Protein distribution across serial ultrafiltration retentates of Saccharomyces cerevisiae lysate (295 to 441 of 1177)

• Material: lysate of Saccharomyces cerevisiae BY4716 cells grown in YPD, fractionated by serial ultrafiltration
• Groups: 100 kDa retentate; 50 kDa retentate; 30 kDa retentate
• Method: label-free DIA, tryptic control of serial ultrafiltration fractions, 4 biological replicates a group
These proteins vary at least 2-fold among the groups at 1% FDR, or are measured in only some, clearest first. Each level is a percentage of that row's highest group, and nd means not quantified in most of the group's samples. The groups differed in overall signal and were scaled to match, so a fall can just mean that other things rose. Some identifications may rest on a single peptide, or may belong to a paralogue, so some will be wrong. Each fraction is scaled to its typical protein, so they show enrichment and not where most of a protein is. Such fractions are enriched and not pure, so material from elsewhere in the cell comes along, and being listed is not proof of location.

{"symbol": "SOK1", "100 kDa retentate": 19, "50 kDa retentate": 50, "30 kDa retentate": 100}
{"symbol": "YER034W", "100 kDa retentate": 17, "50 kDa retentate": 40, "30 kDa retentate": 100}
{"symbol": "COX4", "100 kDa retentate": 14, "50 kDa retentate": 41, "30 kDa retentate": 100}
{"symbol": "HRP1", "100 kDa retentate": 25, "50 kDa retentate": 55, "30 kDa retentate": 100}
{"symbol": "DFM1", "100 kDa retentate": 100, "50 kDa retentate": 15, "30 kDa retentate": 24}
{"symbol": "MYO5", "100 kDa retentate": 23, "50 kDa retentate": 30, "30 kDa retentate": 100}
{"symbol": "SAN1", "100 kDa retentate": 100, "50 kDa retentate": 57, "30 kDa retentate": 21}
{"symbol": "TIF11", "100 kDa retentate": 24, "50 kDa retentate": 54, "30 kDa retentate": 100}
{"symbol": "RHO1", "100 kDa retentate": 100, "50 kDa retentate": 14, "30 kDa retentate": 12}
{"symbol": "MRD1", "100 kDa retentate": "nd", "50 kDa retentate": 15, "30 kDa retentate": 100}
{"symbol": "SIN3", "100 kDa retentate": 19, "50 kDa retentate": 27, "30 kDa retentate": 100}
{"symbol": "VTC2", "100 kDa retentate": 100, "50 kDa retentate": "nd", "30 kDa retentate": 10}
{"symbol": "SES1", "100 kDa retentate": 100, "50 kDa retentate": 32, "30 kDa retentate": 13}
{"symbol": "INP53", "100 kDa retentate": 24, "50 kDa retentate": 48, "30 kDa retentate": 100}
{"symbol": "FLC3", "100 kDa retentate": 19, "50 kDa retentate": 47, "30 kDa retentate": 100}
{"symbol": "VAC7", "100 kDa retentate": 21, "50 kDa retentate": 57, "30 kDa retentate": 100}
{"symbol": "ARP5", "100 kDa retentate": 24, "50 kDa retentate": 15, "30 kDa retentate": 100}
{"symbol": "RFA1", "100 kDa retentate": 16, "50 kDa retentate": 36, "30 kDa retentate": 100}
{"symbol": "ROT1", "100 kDa retentate": 100, "50 kDa retentate": 83, "30 kDa retentate": 24}
{"symbol": "DYS1", "100 kDa retentate": 100, "50 kDa retentate": 49, "30 kDa retentate": 13}
{"symbol": "YRB2", "100 kDa retentate": 20, "50 kDa retentate": 29, "30 kDa retentate": 100}
{"symbol": "WHI3", "100 kDa retentate": 31, "50 kDa retentate": 25, "30 kDa retentate": 100}
{"symbol": "RVS167", "100 kDa retentate": 100, "50 kDa retentate": 18, "30 kDa retentate": 26}
{"symbol": "NOT3", "100 kDa retentate": 21, "50 kDa retentate": 78, "30 kDa retentate": 100}
{"symbol": "TOA1", "100 kDa retentate": 68, "50 kDa retentate": 100, "30 kDa retentate": 20}
{"symbol": "DIG1", "100 kDa retentate": 20, "50 kDa retentate": 42, "30 kDa retentate": 100}
{"symbol": "RKI1", "100 kDa retentate": 100, "50 kDa retentate": 90, "30 kDa retentate": 16}
{"symbol": "TOA2", "100 kDa retentate": 50, "50 kDa retentate": 100, "30 kDa retentate": 16}
{"symbol": "RPS12", "100 kDa retentate": 100, "50 kDa retentate": 23, "30 kDa retentate": 29}
{"symbol": "SMY2", "100 kDa retentate": 23, "50 kDa retentate": 52, "30 kDa retentate": 100}
{"symbol": "BNI4", "100 kDa retentate": 22, "50 kDa retentate": 42, "30 kDa retentate": 100}
{"symbol": "IES6", "100 kDa retentate": 100, "50 kDa retentate": 13, "30 kDa retentate": 23}
{"symbol": "ACS2", "100 kDa retentate": 100, "50 kDa retentate": 31, "30 kDa retentate": 22}
{"symbol": "DPM1", "100 kDa retentate": 100, "50 kDa retentate": 13, "30 kDa retentate": 13}
{"symbol": "MET17", "100 kDa retentate": 100, "50 kDa retentate": 12, "30 kDa retentate": "nd"}
{"symbol": "PMT2", "100 kDa retentate": 100, "50 kDa retentate": 10, "30 kDa retentate": 10}
{"symbol": "TRM112", "100 kDa retentate": 86, "50 kDa retentate": 22, "30 kDa retentate": 100}
{"symbol": "HPC2", "100 kDa retentate": 21, "50 kDa retentate": 52, "30 kDa retentate": 100}
{"symbol": "HPT1", "100 kDa retentate": 81, "50 kDa retentate": 100, "30 kDa retentate": 16}
{"symbol": "PEP1", "100 kDa retentate": 100, "50 kDa retentate": 39, "30 kDa retentate": 15}
{"symbol": "GFD1", "100 kDa retentate": 16, "50 kDa retentate": 33, "30 kDa retentate": 100}
{"symbol": "YMR124W", "100 kDa retentate": 25, "50 kDa retentate": 81, "30 kDa retentate": 100}
{"symbol": "GSH2", "100 kDa retentate": 37, "50 kDa retentate": 100, "30 kDa retentate": 9}
{"symbol": "PHO84", "100 kDa retentate": 100, "50 kDa retentate": 26, "30 kDa retentate": 12}
{"symbol": "SOL3", "100 kDa retentate": 15, "50 kDa retentate": 46, "30 kDa retentate": 100}
{"symbol": "ISD11", "100 kDa retentate": 100, "50 kDa retentate": "nd", "30 kDa retentate": 12}
{"symbol": "UTH1", "100 kDa retentate": 26, "50 kDa retentate": 81, "30 kDa retentate": 100}
{"symbol": "MVD1", "100 kDa retentate": 78, "50 kDa retentate": 100, "30 kDa retentate": 10}
{"symbol": "SMI1", "100 kDa retentate": 99, "50 kDa retentate": 100, "30 kDa retentate": 27}
{"symbol": "RPS10A", "100 kDa retentate": 100, "50 kDa retentate": "nd", "30 kDa retentate": 8}
{"symbol": "CCT3", "100 kDa retentate": 100, "50 kDa retentate": 95, "30 kDa retentate": 24}
{"symbol": "ASG1", "100 kDa retentate": 17, "50 kDa retentate": 43, "30 kDa retentate": 100}
{"symbol": "ALD4", "100 kDa retentate": 100, "50 kDa retentate": 21, "30 kDa retentate": 8}
{"symbol": "TFA2", "100 kDa retentate": 20, "50 kDa retentate": 49, "30 kDa retentate": 100}
{"symbol": "PAA1", "100 kDa retentate": 100, "50 kDa retentate": 13, "30 kDa retentate": 85}
{"symbol": "CTR9", "100 kDa retentate": 25, "50 kDa retentate": 94, "30 kDa retentate": 100}
{"symbol": "SER33", "100 kDa retentate": 100, "50 kDa retentate": 94, "30 kDa retentate": 9}
{"symbol": "NUP60", "100 kDa retentate": 27, "50 kDa retentate": 47, "30 kDa retentate": 100}
{"symbol": "RPL7B", "100 kDa retentate": 100, "50 kDa retentate": 19, "30 kDa retentate": 37}
{"symbol": "HAT2", "100 kDa retentate": 100, "50 kDa retentate": 57, "30 kDa retentate": 20}
{"symbol": "SHE3", "100 kDa retentate": 25, "50 kDa retentate": 86, "30 kDa retentate": 100}
{"symbol": "RPC10", "100 kDa retentate": 100, "50 kDa retentate": 25, "30 kDa retentate": 21}
{"symbol": "PHO88", "100 kDa retentate": 100, "50 kDa retentate": 24, "30 kDa retentate": 15}
{"symbol": "EFT1", "100 kDa retentate": 100, "50 kDa retentate": 66, "30 kDa retentate": 20}
{"symbol": "YLR257W", "100 kDa retentate": 25, "50 kDa retentate": 71, "30 kDa retentate": 100}
{"symbol": "SFT1", "100 kDa retentate": 100, "50 kDa retentate": "nd", "30 kDa retentate": 12}
{"symbol": "GYP5", "100 kDa retentate": 23, "50 kDa retentate": 100, "30 kDa retentate": 35}
{"symbol": "OCA1", "100 kDa retentate": 100, "50 kDa retentate": 46, "30 kDa retentate": 18}
{"symbol": "RAS2", "100 kDa retentate": 25, "50 kDa retentate": 54, "30 kDa retentate": 100}
{"symbol": "SUB1", "100 kDa retentate": 29, "50 kDa retentate": 56, "30 kDa retentate": 100}
{"symbol": "SCW11", "100 kDa retentate": 23, "50 kDa retentate": 100, "30 kDa retentate": 16}
{"symbol": "NGR1", "100 kDa retentate": 14, "50 kDa retentate": 28, "30 kDa retentate": 100}
{"symbol": "STB3", "100 kDa retentate": 27, "50 kDa retentate": 44, "30 kDa retentate": 100}
{"symbol": "SGT2", "100 kDa retentate": 88, "50 kDa retentate": 100, "30 kDa retentate": 26}
{"symbol": "VMA5", "100 kDa retentate": 100, "50 kDa retentate": 50, "30 kDa retentate": 12}
{"symbol": "NOG2", "100 kDa retentate": 100, "50 kDa retentate": "nd", "30 kDa retentate": 17}
{"symbol": "NPC2", "100 kDa retentate": 20, "50 kDa retentate": 100, "30 kDa retentate": 9}
{"symbol": "SSA2", "100 kDa retentate": 55, "50 kDa retentate": 100, "30 kDa retentate": 26}
{"symbol": "SRP54", "100 kDa retentate": 100, "50 kDa retentate": "nd", "30 kDa retentate": 7}
{"symbol": "SSE2", "100 kDa retentate": 100, "50 kDa retentate": 22, "30 kDa retentate": 27}
{"symbol": "EFB1", "100 kDa retentate": 66, "50 kDa retentate": 100, "30 kDa retentate": 25}
{"symbol": "RQT4", "100 kDa retentate": 18, "50 kDa retentate": 45, "30 kDa retentate": 100}
{"symbol": "DAP1", "100 kDa retentate": 24, "50 kDa retentate": 56, "30 kDa retentate": 100}
{"symbol": "BOL3", "100 kDa retentate": 18, "50 kDa retentate": 51, "30 kDa retentate": 100}
{"symbol": "HSP31", "100 kDa retentate": 30, "50 kDa retentate": 84, "30 kDa retentate": 100}
{"symbol": "GCD11", "100 kDa retentate": 28, "50 kDa retentate": 29, "30 kDa retentate": 100}
{"symbol": "SIM1", "100 kDa retentate": 24, "50 kDa retentate": 100, "30 kDa retentate": 24}
{"symbol": "PRY1", "100 kDa retentate": 21, "50 kDa retentate": 98, "30 kDa retentate": 100}
{"symbol": "PET9", "100 kDa retentate": 100, "50 kDa retentate": 20, "30 kDa retentate": 18}
{"symbol": "HSC82", "100 kDa retentate": 100, "50 kDa retentate": 21, "30 kDa retentate": 35}
{"symbol": "FRS1", "100 kDa retentate": 100, "50 kDa retentate": 27, "30 kDa retentate": 19}
{"symbol": "LGE1", "100 kDa retentate": 12, "50 kDa retentate": 24, "30 kDa retentate": 100}
{"symbol": "TOM40", "100 kDa retentate": 100, "50 kDa retentate": 24, "30 kDa retentate": 19}
{"symbol": "NOP1", "100 kDa retentate": 100, "50 kDa retentate": 24, "30 kDa retentate": 34}
{"symbol": "SIC1", "100 kDa retentate": 26, "50 kDa retentate": 61, "30 kDa retentate": 100}
{"symbol": "QCR6", "100 kDa retentate": 23, "50 kDa retentate": 100, "30 kDa retentate": 59}
{"symbol": "IDH2", "100 kDa retentate": 100, "50 kDa retentate": 60, "30 kDa retentate": 23}
{"symbol": "CUS2", "100 kDa retentate": 19, "50 kDa retentate": 91, "30 kDa retentate": 100}
{"symbol": "SEC31", "100 kDa retentate": 27, "50 kDa retentate": 59, "30 kDa retentate": 100}
{"symbol": "PIB1", "100 kDa retentate": 27, "50 kDa retentate": 88, "30 kDa retentate": 100}
{"symbol": "RPP1A", "100 kDa retentate": 100, "50 kDa retentate": 61, "30 kDa retentate": 16}
{"symbol": "BRE5", "100 kDa retentate": 24, "50 kDa retentate": 65, "30 kDa retentate": 100}
{"symbol": "USO1", "100 kDa retentate": 100, "50 kDa retentate": 39, "30 kDa retentate": 23}
{"symbol": "BEM2", "100 kDa retentate": 22, "50 kDa retentate": 69, "30 kDa retentate": 100}
{"symbol": "KIC1", "100 kDa retentate": 22, "50 kDa retentate": 37, "30 kDa retentate": 100}
{"symbol": "ORM1", "100 kDa retentate": 100, "50 kDa retentate": "nd", "30 kDa retentate": 18}
{"symbol": "AGE2", "100 kDa retentate": 24, "50 kDa retentate": 45, "30 kDa retentate": 100}
{"symbol": "EAP1", "100 kDa retentate": 27, "50 kDa retentate": 63, "30 kDa retentate": 100}
{"symbol": "BOI1", "100 kDa retentate": 23, "50 kDa retentate": 51, "30 kDa retentate": 100}
{"symbol": "CCW14", "100 kDa retentate": 20, "50 kDa retentate": 100, "30 kDa retentate": 21}
{"symbol": "DUR1,2", "100 kDa retentate": 21, "50 kDa retentate": 43, "30 kDa retentate": 100}
{"symbol": "CWC25", "100 kDa retentate": 26, "50 kDa retentate": 39, "30 kDa retentate": 100}
{"symbol": "PAI3", "100 kDa retentate": 40, "50 kDa retentate": 100, "30 kDa retentate": 25}
{"symbol": "DUG1", "100 kDa retentate": 75, "50 kDa retentate": 100, "30 kDa retentate": 11}
{"symbol": "MRC1", "100 kDa retentate": 27, "50 kDa retentate": 62, "30 kDa retentate": 100}
{"symbol": "SPT6", "100 kDa retentate": 100, "50 kDa retentate": 76, "30 kDa retentate": 24}
{"symbol": "PRS5", "100 kDa retentate": 100, "50 kDa retentate": 41, "30 kDa retentate": 28}
{"symbol": "GND1", "100 kDa retentate": 84, "50 kDa retentate": 100, "30 kDa retentate": 7}
{"symbol": "GUK1", "100 kDa retentate": 22, "50 kDa retentate": 50, "30 kDa retentate": 100}
{"symbol": "NBR9", "100 kDa retentate": 29, "50 kDa retentate": 38, "30 kDa retentate": 100}
{"symbol": "HYR1", "100 kDa retentate": 25, "50 kDa retentate": 44, "30 kDa retentate": 100}
{"symbol": "LEU4", "100 kDa retentate": 100, "50 kDa retentate": 35, "30 kDa retentate": 14}
{"symbol": "YJL055W", "100 kDa retentate": 52, "50 kDa retentate": 100, "30 kDa retentate": 27}
{"symbol": "ABF2", "100 kDa retentate": 100, "50 kDa retentate": 27, "30 kDa retentate": 33}
{"symbol": "ARO4", "100 kDa retentate": 100, "50 kDa retentate": 98, "30 kDa retentate": 15}
{"symbol": "CHZ1", "100 kDa retentate": 31, "50 kDa retentate": 100, "30 kDa retentate": 91}
{"symbol": "CDC42", "100 kDa retentate": 100, "50 kDa retentate": "nd", "30 kDa retentate": 13}
{"symbol": "RDH54", "100 kDa retentate": "nd", "50 kDa retentate": 12, "30 kDa retentate": 100}
{"symbol": "DUO1", "100 kDa retentate": 100, "50 kDa retentate": 20, "30 kDa retentate": 75}
{"symbol": "NAS2", "100 kDa retentate": "nd", "50 kDa retentate": 15, "30 kDa retentate": 100}
{"symbol": "PIN3", "100 kDa retentate": 29, "50 kDa retentate": 60, "30 kDa retentate": 100}
{"symbol": "MPM1", "100 kDa retentate": 100, "50 kDa retentate": 26, "30 kDa retentate": 17}
{"symbol": "SDS24", "100 kDa retentate": 100, "50 kDa retentate": 73, "30 kDa retentate": 19}
{"symbol": "TMA22", "100 kDa retentate": 28, "50 kDa retentate": 66, "30 kDa retentate": 100}
{"symbol": "SBA1", "100 kDa retentate": 28, "50 kDa retentate": 79, "30 kDa retentate": 100}
{"symbol": "UGA1", "100 kDa retentate": 86, "50 kDa retentate": 100, "30 kDa retentate": 12}
{"symbol": "IDI1", "100 kDa retentate": 25, "50 kDa retentate": 100, "30 kDa retentate": 93}
{"symbol": "ATG21", "100 kDa retentate": 13, "50 kDa retentate": 100, "30 kDa retentate": 21}
{"symbol": "SUN4", "100 kDa retentate": 22, "50 kDa retentate": 100, "30 kDa retentate": 18}
{"symbol": "ELO3", "100 kDa retentate": 100, "50 kDa retentate": "nd", "30 kDa retentate": 15}
{"symbol": "GPP2", "100 kDa retentate": 21, "50 kDa retentate": 37, "30 kDa retentate": 100}
{"symbol": "RPC19", "100 kDa retentate": 100, "50 kDa retentate": 47, "30 kDa retentate": 24}
{"symbol": "LSB1", "100 kDa retentate": 28, "50 kDa retentate": 76, "30 kDa retentate": 100}
{"symbol": "BBC1", "100 kDa retentate": 30, "50 kDa retentate": 100, "30 kDa retentate": 39}
{"symbol": "SSF1/SSF2", "100 kDa retentate": 100, "50 kDa retentate": 27, "30 kDa retentate": 19}
{"symbol": "ENT2", "100 kDa retentate": 30, "50 kDa retentate": 48, "30 kDa retentate": 100}
{"symbol": "AVL9", "100 kDa retentate": 75, "50 kDa retentate": 100, "30 kDa retentate": 27}